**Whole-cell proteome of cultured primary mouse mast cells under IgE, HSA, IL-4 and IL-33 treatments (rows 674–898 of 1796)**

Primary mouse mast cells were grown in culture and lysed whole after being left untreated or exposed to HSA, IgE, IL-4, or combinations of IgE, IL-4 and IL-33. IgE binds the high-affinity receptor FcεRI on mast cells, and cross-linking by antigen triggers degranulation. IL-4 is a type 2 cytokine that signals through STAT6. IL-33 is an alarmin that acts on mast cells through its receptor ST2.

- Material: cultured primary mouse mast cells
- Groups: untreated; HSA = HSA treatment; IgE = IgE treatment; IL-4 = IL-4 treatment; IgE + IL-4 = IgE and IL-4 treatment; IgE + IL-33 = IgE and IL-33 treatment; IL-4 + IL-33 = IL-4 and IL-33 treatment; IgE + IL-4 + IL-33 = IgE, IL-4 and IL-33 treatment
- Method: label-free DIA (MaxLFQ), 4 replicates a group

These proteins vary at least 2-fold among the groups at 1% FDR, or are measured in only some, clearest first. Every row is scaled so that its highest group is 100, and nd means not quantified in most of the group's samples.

gene,accession,protein,untreated,HSA,IgE,IL-4,IgE + IL-4,IgE + IL-33,IL-4 + IL-33,IgE + IL-4 + IL-33
Snrpd2,P62317,Small nuclear ribonucleoprotein Sm D2,73,84,91,81,100,56,52,46
Ipo8,Q7TMY7,Importin-8,100,91,81,48,37,78,53,66
Ppif,Q99KR7,"Peptidyl-prolyl cis-trans isomerase F, mitochondrial",45,47,66,63,100,60,67,68
Tax1bp3,Q9DBG9,Tax1-binding protein 3,46,66,64,56,47,100,91,76
Rhof,Q8BYP3,Rho-related GTP-binding protein RhoF,46,50,47,60,59,97,100,93
Lmnb1,P14733,Lamin-B1,100,86,86,75,54,81,65,49
Cbx1,P83917,Chromobox protein homolog 1,28,34,47,76,77,77,100,81
Chek2,Q9Z265,Serine/threonine-protein kinase Chk2,100,100,98,78,71,70,54,44
Kif15,Q6P9L6,Kinesin-like protein KIF15,100,85,66,49,33,52,56,31
Hif1an,Q8BLR9,Hypoxia-inducible factor 1-alpha inhibitor,96,100,88,75,67,60,49,39
Plscr1,Q9JJ00,Phospholipid scramblase 1,64,70,69,39,52,100,63,68
Cdh2,P15116,Cadherin-2,39,39,51,76,100,37,42,48
Slc3a2,P10852,Amino acid transporter heavy chain SLC3A2,46,56,55,74,100,36,69,65
Znf281,Q99LI5,Zinc finger protein 281,93,93,100,87,90,73,55,46
Ckb,Q04447,Creatine kinase B-type,44,43,40,64,67,47,72,100
Cox16,Q9CR63,"Cytochrome c oxidase assembly protein COX16 homolog, mitochondrial",81,71,62,86,100,50,60,46
S100a13,P97352,Protein S100-A13,44,53,58,85,100,79,89,82
Ifi47,Q61635,GTP-binding protein,69,64,41,41,30,73,100,61
Pag1,Q3U1F9,Phosphoprotein associated with glycosphingolipid-enriched microdomains 1,81,86,84,98,100,45,56,45
Fbxo6,Q9QZN4,F-box only protein 6,56,64,64,41,46,100,51,69
Tubb2b,Q9CWF2,Tubulin beta-2B chain,42,46,49,54,62,58,92,100
Sbds,P70122,Ribosome maturation protein SBDS,47,50,58,53,49,100,79,87
Sec11c,Q9D8V7,Signal peptidase complex catalytic subunit SEC11C,33,36,39,37,35,56,72,100
Dph3,Q8K0W9,Diphthamide biosynthesis protein 3,61,55,33,78,100,53,64,51
Mideas,E9Q2I4,Mitotic deacetylase-associated SANT domain protein,100,91,88,69,69,76,50,45
Hddc2,Q3SXD3,5'-deoxynucleotidase HDDC2,43,42,53,93,100,44,66,49
Wfs1,P56695,Wolframin,100,100,69,95,97,49,56,45
Ctsz,Q9WUU7,Cathepsin Z,38,39,46,47,66,75,84,100
Ubxn2b,Q0KL01,UBX domain-containing protein 2B,36,46,37,80,72,69,100,89
Sntb2,Q61235,Beta-2-syntrophin,89,89,94,41,49,100,55,50
Znf467,Q8JZL0,Zinc finger protein 467,100,83,81,85,70,43,41,28
Traf3,Q60803,TNF receptor-associated factor 3,47,51,58,54,70,100,78,77
Nlrx1,Q3TL44,NLR family member X1,72,60,71,41,33,100,50,61
Cenpe,Q6RT24,Centromere-associated protein E,100,92,81,32,nd,67,65,nd
Nfrkb,Q6PIJ4,Nuclear factor related to kappa-B-binding protein,83,82,81,48,46,100,63,57
Wipf2,Q6PEV3,WAS/WASL-interacting protein family member 2,62,82,81,84,100,22,61,39
Impa2,Q91UZ5,Inositol monophosphatase 2,78,75,100,45,30,45,45,37
Bhlhe40,O35185,Class E basic helix-loop-helix protein 40,63,52,72,85,72,36,57,100
Myl10,A0A0G2JDZ4,Myosin regulatory light chain 10,33,38,38,100,94,60,90,74
Tdg,P56581,G/T mismatch-specific thymine DNA glycosylase,39,60,80,96,100,59,89,68
Rpl24,Q8BP67,Large ribosomal subunit protein eL24,36,41,48,78,79,63,100,97
Ier3ip1,Q9CR20,Immediate early response 3-interacting protein 1,36,38,42,46,61,50,64,100
Ifnar2,O35664,Interferon alpha/beta receptor 2,54,55,56,87,100,43,69,57
Fam107b,Q3TGF2,Protein FAM107B,77,79,100,60,79,68,40,45
Mtrf1l,Q8BJU9,"Peptide chain release factor 1-like, mitochondrial",100,52,77,78,50,53,31,25
Pwwp3a,Q6DID5,PWWP domain-containing DNA repair factor 3A,100,97,85,61,50,68,46,28
Kitlg,P20826,Kit ligand,74,68,71,100,92,39,58,52
Sfi1,Q3UZY0,Protein SFI1 homolog,100,54,54,36,44,21,nd,nd
Acot13,Q9CQR4,Acyl-coenzyme A thioesterase 13,37,35,37,47,44,69,83,100
Cyb5a,P56395,Cytochrome b5,42,45,41,69,100,58,72,79
Hp1bp3,Q3TEA8,Heterochromatin protein 1-binding protein 3,97,96,100,78,67,100,58,48
Rbpms2,Q8VC52,RNA-binding protein with multiple splicing 2,nd,nd,nd,29,nd,19,80,100
Bckdha,P50136,"2-oxoisovalerate dehydrogenase subunit alpha, mitochondrial",71,49,72,42,18,81,76,100
Cnn2,Q08093,Calponin-2,58,56,57,47,49,100,61,61
Mid1ip1,Q9CQ20,Mid1-interacting protein 1,35,43,30,62,66,52,100,55
Rbm38,Q62176,RNA-binding protein 38,22,22,19,100,nd,44,51,49
Poll,Q9QXE2,DNA polymerase lambda,62,70,77,68,100,41,35,46
Dip2b,Q3UH60,Disco-interacting protein 2 homolog B,71,78,67,86,100,47,69,71
C77080,D3Z0K5,Expressed sequence C77080,83,79,100,74,86,56,43,39
Itpripl2,Q3UV16,"Inositol 1,4,5-trisphosphate receptor-interacting protein-like 2",nd,42,28,71,63,57,100,96
Akr1c13,Q8VC28,Aldo-keto reductase family 1 member C13,39,40,37,63,54,67,95,100
Cdk2,P97377,Cyclin-dependent kinase 2,90,100,91,66,79,66,45,55
Tnrc6c,Q3UHC0,Trinucleotide repeat-containing gene 6C protein,93,100,94,80,82,63,57,47
Gtf3c5,Q8R2T8,General transcription factor 3C polypeptide 5,100,93,92,63,45,86,76,75
P4ha2,Q60716,Prolyl 4-hydroxylase subunit alpha-2,100,83,68,46,37,90,57,77
Mad1l1,Q9WTX8,Mitotic spindle assembly checkpoint protein MAD1,96,83,86,65,48,100,73,67
Thada,A8C756,tRNA (32-2'-O)-methyltransferase regulator THADA,67,73,63,53,27,89,89,100
Srp9,P49962,Signal recognition particle 9 kDa protein,88,79,70,93,100,47,62,75
Nckap5l,Q6GQX2,Nck-associated protein 5-like,68,73,64,94,100,50,61,52
Snrpc,Q62241,U1 small nuclear ribonucleoprotein C,24,23,33,58,40,74,100,82
Lat,O54957,Linker for activation of T-cells family member 1,45,57,54,79,100,44,55,43
Asah1,Q9WV54,Acid ceramidase,44,53,46,82,100,59,100,100
COA4,Q8BT51,"Cytochrome c oxidase assembly factor 4 homolog, mitochondrial",57,60,61,84,100,51,51,39
Slc7a5,Q9Z127,Large neutral amino acids transporter small subunit 1,50,63,57,66,100,30,81,85
Ncf2,O70145,Neutrophil cytosol factor 2,49,51,49,38,44,100,61,78
Rpl35a,O55142,Large ribosomal subunit protein eL33,35,40,46,46,57,73,74,100
Syne3,Q4FZC9,Nesprin-3,100,79,75,50,35,85,56,51
Tom1l1,Q923U0,TOM1-like protein 1,37,57,58,75,81,64,94,100
Thoc3,Q8VE80,THO complex subunit 3,42,48,43,47,55,67,100,96
Gclm,O09172,Glutamate--cysteine ligase regulatory subunit,68,64,56,60,41,82,100,81
Nme2,Q01768,Nucleoside diphosphate kinase B,90,89,74,95,100,50,56,65
Palm,Q9Z0P4,Paralemmin-1,76,83,95,74,100,63,44,38
Rell1,Q8K2J7,RELT-like protein 1,64,68,66,100,98,41,69,58
Chchd2,Q9D1L0,Coiled-coil-helix-coiled-coil-helix domain-containing protein 2,46,51,46,71,100,42,61,58
Cars2,Q8BYM8,"Probable cysteine--tRNA ligase, mitochondrial",100,87,75,94,49,52,36,34
Slc6a6,O35316,Sodium- and chloride-dependent taurine transporter,52,58,51,71,85,47,91,100
Ybx3,Q9JKB3,Y-box-binding protein 3,100,100,64,51,53,55,54,39
Plaat3,Q8R3U1,Phospholipase A and acyltransferase 3,74,69,52,39,33,100,66,70
Plod3,Q9R0E1,Multifunctional procollagen lysine hydroxylase and glycosyltransferase LH3,62,49,62,32,63,78,84,100
Nr2c1,Q505F1,Nuclear receptor subfamily 2 group C member 1,73,56,55,100,95,42,45,44
DSCC1,Q14AI0,Sister chromatid cohesion protein DCC1,100,83,74,47,37,63,66,43
Zmym3,Q9JLM4,Zinc finger MYM-type protein 3,76,67,77,100,91,54,55,37
Snx12,O70493,Sorting nexin-12,38,47,57,68,71,76,100,92
Rplp1,P47955,Large ribosomal subunit protein P1,52,62,54,88,100,27,41,41
Arnt,P53762,Aryl hydrocarbon receptor nuclear translocator,100,90,86,67,68,49,44,39
Selenof,Q9ERR7,Selenoprotein F,39,48,56,67,100,59,84,87
Reep5,G3X8R0,Receptor expression-enhancing protein 5,33,48,56,49,78,55,62,100
Prxl2a,Q9CYH2,Peroxiredoxin-like 2A,55,53,66,48,55,87,72,100
Bcl7a,Q9CXE2,B-cell CLL/lymphoma 7 protein family member A,90,100,99,82,88,52,47,39
Cldnd1,Q9CQX5,Claudin domain-containing protein 1,45,47,41,78,81,42,100,88
Srp19,G5E8T3,Signal recognition particle 19 kDa protein,33,42,39,68,63,44,89,100
Vrk3,Q8K3G5,Serine/threonine-protein kinase VRK3,96,95,100,65,47,83,52,46
Atp1a1,Q8VDN2,Sodium/potassium-transporting ATPase subunit alpha-1,52,54,59,71,72,49,85,100
Mef2d,Q63943,Myocyte-specific enhancer factor 2D,90,92,100,81,89,63,51,42
Plec,Q9QXS1,Plectin,76,68,60,44,32,100,65,74
Rpsa,P14206,Small ribosomal subunit protein uS2,44,45,40,46,49,55,78,100
Ints5,Q8CHT3,Integrator complex subunit 5,98,73,85,55,35,100,77,78
Gorasp2,Q99JX3,Golgi reassembly-stacking protein 2,52,47,47,66,65,61,100,98
Mcm2,P97310,DNA replication licensing factor MCM2,94,94,89,52,40,100,80,77
Mcfd2,Q8K5B2,Multiple coagulation factor deficiency protein 2 homolog,53,61,46,86,100,44,65,55
Dag1,Q62165,Dystroglycan 1,57,63,67,88,100,40,61,47
Mon1b,Q8BMQ8,Vacuolar fusion protein MON1 homolog B,74,81,77,65,100,54,43,51
Memo1,Q91VH6,Protein MEMO1,47,44,44,53,53,67,88,100
Llgl2,Q3TJ91,LLGL scribble cell polarity complex component 2,46,31,79,nd,nd,100,nd,nd
Rcn1,Q05186,Reticulocalbin-1,52,63,60,90,100,42,66,66
Irag1,Q9WUX5,"Inositol 1,4,5-triphosphate receptor associated 1",88,99,76,100,89,35,41,29
Rpe,Q8VEE0,Ribulose-phosphate 3-epimerase,48,41,51,71,81,66,100,89
Cyp51a1,Q8K0C4,Lanosterol 14-alpha demethylase,74,74,71,52,46,76,81,100
Xab2,Q9DCD2,Pre-mRNA-splicing factor SYF1,100,88,91,66,48,92,66,61
Lyst,P97412,Lysosomal-trafficking regulator,92,100,95,65,77,81,49,52
P2rx7,Q9Z1M0,P2X purinoceptor 7,55,60,68,75,100,44,73,73
Cnpy4,Q8BQ47,Protein canopy homolog 4,46,54,55,97,100,46,60,62
Slc25a24,Q8BMD8,Mitochondrial adenyl nucleotide antiporter SLC25A24,75,65,84,45,48,100,44,60
Kifc5b,E9PUA5,Kinesin-like protein,100,86,98,61,63,60,41,39
Cd180,Q62192,CD180 antigen,58,53,42,56,67,92,100,74
Mta3,Q924K8,Metastasis-associated protein MTA3,100,83,90,54,47,88,54,49
Las1l,A2BE28,Ribosomal biogenesis protein LAS1L,100,95,84,56,41,68,53,49
Tmem160,Q9D938,Transmembrane protein 160,32,36,39,37,50,58,66,100
Nr3c1,P06537,Glucocorticoid receptor,90,92,100,62,56,87,52,45
Gabpb2,P81069,GA-binding protein subunit beta-2,100,100,93,73,60,63,55,42
Wrnip1,Q91XU0,ATPase WRNIP1,100,83,80,61,52,68,53,40
Znhit2,Q9QY66,Zinc finger HIT domain-containing protein 2,100,97,94,79,93,57,58,44
Galnt1,O08912,Polypeptide N-acetylgalactosaminyltransferase 1,53,51,51,46,50,83,90,100
Adnp,Q9Z103,Activity-dependent neuroprotector homeobox protein,100,94,83,70,49,68,55,48
Comtd1,Q8BIG7,Catechol O-methyltransferase domain-containing protein 1,56,52,61,39,41,80,75,100
Ppp1r14b,Q62084,Protein phosphatase 1 regulatory subunit 14B,39,40,37,100,89,48,83,76
Pafah1b3,Q61205,Platelet-activating factor acetylhydrolase IB subunit alpha1,48,46,46,56,58,57,95,100
Prickle1,Q3U5C7,Prickle-like protein 1,100,83,90,89,72,59,61,44
Rpp40,Q8R1F9,Ribonuclease P protein subunit p40,100,93,nd,84,nd,41,33,38
Med4,Q9CQA5,Mediator of RNA polymerase II transcription subunit 4,95,88,87,100,83,54,56,45
Cdk4,P30285,Cyclin-dependent kinase 4,70,80,67,42,35,98,85,100
Nubp1,Q9R060,Cytosolic Fe-S cluster assembly factor NUBP1,52,51,49,62,53,72,100,88
Gng10,Q9CXP8,Guanine nucleotide-binding protein G(I)/G(S)/G(O) subunit gamma-10,71,90,100,57,70,64,35,40
Lyn,P25911,Tyrosine-protein kinase Lyn,58,62,61,49,50,100,69,79
Numa1,E9Q7G0,Nuclear mitotic apparatus protein 1,98,96,100,79,62,85,64,49
Idi1,P58044,Isopentenyl-diphosphate Delta-isomerase 1,55,48,46,53,55,54,100,97
Rcn2,Q8BP92,Reticulocalbin-2,55,57,56,82,100,43,49,48
Obi1,Q8K2Y0,ORC ubiquitin ligase 1,100,85,61,38,nd,39,33,30
Hmces,Q8R1M0,Abasic site processing protein HMCES,96,100,91,49,50,74,47,41
Cep57,Q8CEE0,Centrosomal protein of 57 kDa,97,89,100,75,67,60,53,40
Tbl2,Q9R099,Transducin beta-like protein 2,71,71,84,63,48,86,82,100
Glmp,Q9JHJ3,Glycosylated lysosomal membrane protein,56,58,56,85,100,44,74,60
Mrpl19,Q9D338,Large ribosomal subunit protein bL19m,42,58,67,63,67,92,99,100
Polr3a,B2RXC6,DNA-directed RNA polymerase subunit,100,84,82,38,41,84,59,52
Cst3,P21460,Cystatin-C,53,50,50,70,100,36,40,41
Tns1,E9Q0S6,Tensin-1,84,82,67,98,100,31,64,47
Prim2,P33610,DNA primase large subunit,100,89,86,63,53,61,41,41
Eya3,P97480,Protein phosphatase EYA3,100,91,78,70,68,64,53,46
Polr2a,P08775,DNA-directed RNA polymerase II subunit RPB1,100,87,83,63,46,80,58,61
Papss1,Q60967,Bifunctional 3'-phosphoadenosine 5'-phosphosulfate synthase 1,97,100,94,60,75,73,44,57
Mydgf,Q9CPT4,Myeloid-derived growth factor,40,49,52,51,61,62,74,100
Cdca5,Q9CPY3,Sororin,100,97,93,80,66,64,49,33
Ube2m,P61082,NEDD8-conjugating enzyme Ubc12,47,44,47,53,61,62,93,100
Znf414,Q9DCK4,Zinc finger protein 414,100,72,72,76,83,47,53,39
Rgcc,Q9DBX1,Regulator of cell cycle RGCC,nd,nd,nd,100,36,nd,27,14
Fabp5,Q05816,Fatty acid-binding protein 5,32,27,25,61,32,29,100,60
Tbxas1,P36423,Thromboxane-A synthase,34,37,21,44,24,38,100,70
Ppt2,O35448,Lysosomal thioesterase PPT2,51,46,54,81,97,66,100,86
Sgf29,Q9DA08,SAGA-associated factor 29,100,93,89,89,90,63,60,48
Prkcsh,O08795,Glucosidase 2 subunit beta,49,50,57,90,100,54,77,73
4933434E20Rik,H7BX33,RIKEN cDNA 4933434E20 gene,40,53,59,68,71,69,100,80
Timeless,Q9R1X4,Protein timeless homolog,100,83,74,47,35,64,60,32
Mrps5,Q99N87,Small ribosomal subunit protein uS5m,100,69,70,97,69,54,62,32
Ggn,Q80WJ1,Gametogenetin,nd,nd,66,91,100,71,56,60
Mrps12,O35680,Small ribosomal subunit protein uS12m,84,80,81,96,100,49,65,41
Trim16,Q99PP9,Tripartite motif-containing protein 16,60,61,32,81,48,34,100,81
Rnaseh1,O70338,Ribonuclease H1,83,86,90,82,100,75,55,43
Cdkn2a,P51480,Cyclin-dependent kinase inhibitor 2A,40,39,38,51,52,62,91,100
Smchd1,Q6P5D8,Structural maintenance of chromosomes flexible hinge domain-containing protein 1,99,84,100,61,46,95,66,74
Fmo5,P97872,Flavin-containing monooxygenase 5,95,92,100,63,65,89,47,49
Rpl35,Q6ZWV7,Large ribosomal subunit protein uL29,41,46,46,56,44,100,74,72
Pofut2,Q8VHI3,GDP-fucose protein O-fucosyltransferase 2,51,44,55,38,49,64,66,100
Tfip11,Q9ERA6,Tuftelin-interacting protein 11,100,86,86,67,45,98,80,72
Crk,Q64010,Adapter molecule crk,47,48,46,58,55,84,93,100
Otud6b,Q8K2H2,Deubiquitinase OTUD6B,39,45,46,77,66,67,100,83
Sts,P50427,Steryl-sulfatase,49,55,64,40,54,91,73,100
C2cd3,Q52KB6,C2 domain-containing protein 3,100,69,55,33,24,55,nd,20
Rbm12b2,Q66JV4,RNA-binding protein 12B-B,100,77,79,59,52,66,55,42
Umps,P13439,Uridine 5'-monophosphate synthase,98,100,91,54,44,98,71,87
Sema4b,Q62179,Semaphorin-4B,49,54,54,81,73,54,100,98
Atp8a2,P98200,Phospholipid-transporting ATPase IB,78,100,82,44,56,64,47,55
Icam2,P35330,Intercellular adhesion molecule 2,42,55,44,79,65,25,100,36
Cdc34,Q8CFI2,Ubiquitin-conjugating enzyme E2 R1,51,44,37,47,58,68,100,95
Pafah1b2,Q61206,Platelet-activating factor acetylhydrolase IB subunit alpha2,45,46,42,61,75,67,99,100
Fdx1,P46656,"Adrenodoxin, mitochondrial",44,44,45,92,65,46,100,74
Gclc,P97494,Glutamate--cysteine ligase catalytic subunit,78,70,80,54,50,100,72,76
Jade2,Q6ZQF7,E3 ubiquitin-protein ligase Jade-2,100,84,99,74,76,81,46,39
Tango2,P54797,Transport and Golgi organization 2 homolog,100,88,85,60,67,62,46,49
Mlph,Q91V27,Melanophilin,77,78,73,92,100,46,64,69
Elf4,Q9Z2U4,ETS-related transcription factor Elf-4,100,96,96,70,61,69,59,41
H2bc3,Q64475,Histone H2B type 1-B,61,76,100,75,82,62,49,35
Setd1b,Q8CFT2,Histone-lysine N-methyltransferase SETD1B,100,89,80,50,nd,57,36,42
Xpo6,Q924Z6,Exportin-6,100,82,68,40,35,65,46,65
Emsy,Q8BMB0,BRCA2-interacting transcriptional repressor EMSY,98,92,100,63,44,82,49,36
Ints1,Q6P4S8,Integrator complex subunit 1,100,79,78,63,42,73,59,59
Zfpl1,Q9DB43,Zinc finger protein-like 1,67,80,63,58,32,74,100,96
Naxe,Q8K4Z3,NAD(P)H-hydrate epimerase,41,38,38,35,46,61,66,100
Pcnt,P48725,Pericentrin,100,81,80,93,58,69,66,43
Bptf,A2A654,Bromodomain PHD finger transcription factor,100,91,89,70,49,82,60,48
Sigirr,Q9JLZ8,Single Ig IL-1-related receptor,45,47,56,73,100,44,51,45
Slc12a4,Q9JIS8,Solute carrier family 12 member 4,46,55,55,66,80,75,93,100
Dsn1,Q9CYC5,Kinetochore-associated protein DSN1 homolog,100,82,81,82,63,50,73,26
Ecm1,Q61508,Extracellular matrix protein 1,48,46,58,79,100,52,67,83
Ndufb9,Q9CQJ8,NADH dehydrogenase [ubiquinone] 1 beta subcomplex subunit 9,97,88,100,85,78,73,44,51
Ubqln2,Q9QZM0,Ubiquilin-2,57,61,61,100,98,45,69,52
Crkl,P47941,Crk-like protein,49,48,49,78,81,69,100,90
Sema4c,Q64151,Semaphorin-4C,65,77,61,99,100,43,81,74
Nucks1,Q80XU3,Nuclear ubiquitous casein and cyclin-dependent kinase substrate 1,96,100,93,72,74,59,49,40
Wiz,O88286,Protein Wiz,99,100,93,69,63,68,60,45
Grpel2,O88396,"GrpE protein homolog 2, mitochondrial",77,67,52,81,66,30,100,79
Imp4,Q8VHZ7,U3 small nucleolar ribonucleoprotein protein IMP4,100,81,76,47,43,79,63,70
Bcl2l1,Q64373,Bcl-2-like protein 1,60,52,46,44,42,100,72,84
Arl6ip1,Q9JKW0,ADP-ribosylation factor-like protein 6-interacting protein 1,33,39,43,37,45,49,62,100
Anp32e,P97822,Acidic leucine-rich nuclear phosphoprotein 32 family member E,39,52,44,100,85,44,58,46
Pole,Q9WVF7,DNA polymerase epsilon catalytic subunit A,100,67,58,29,nd,52,36,nd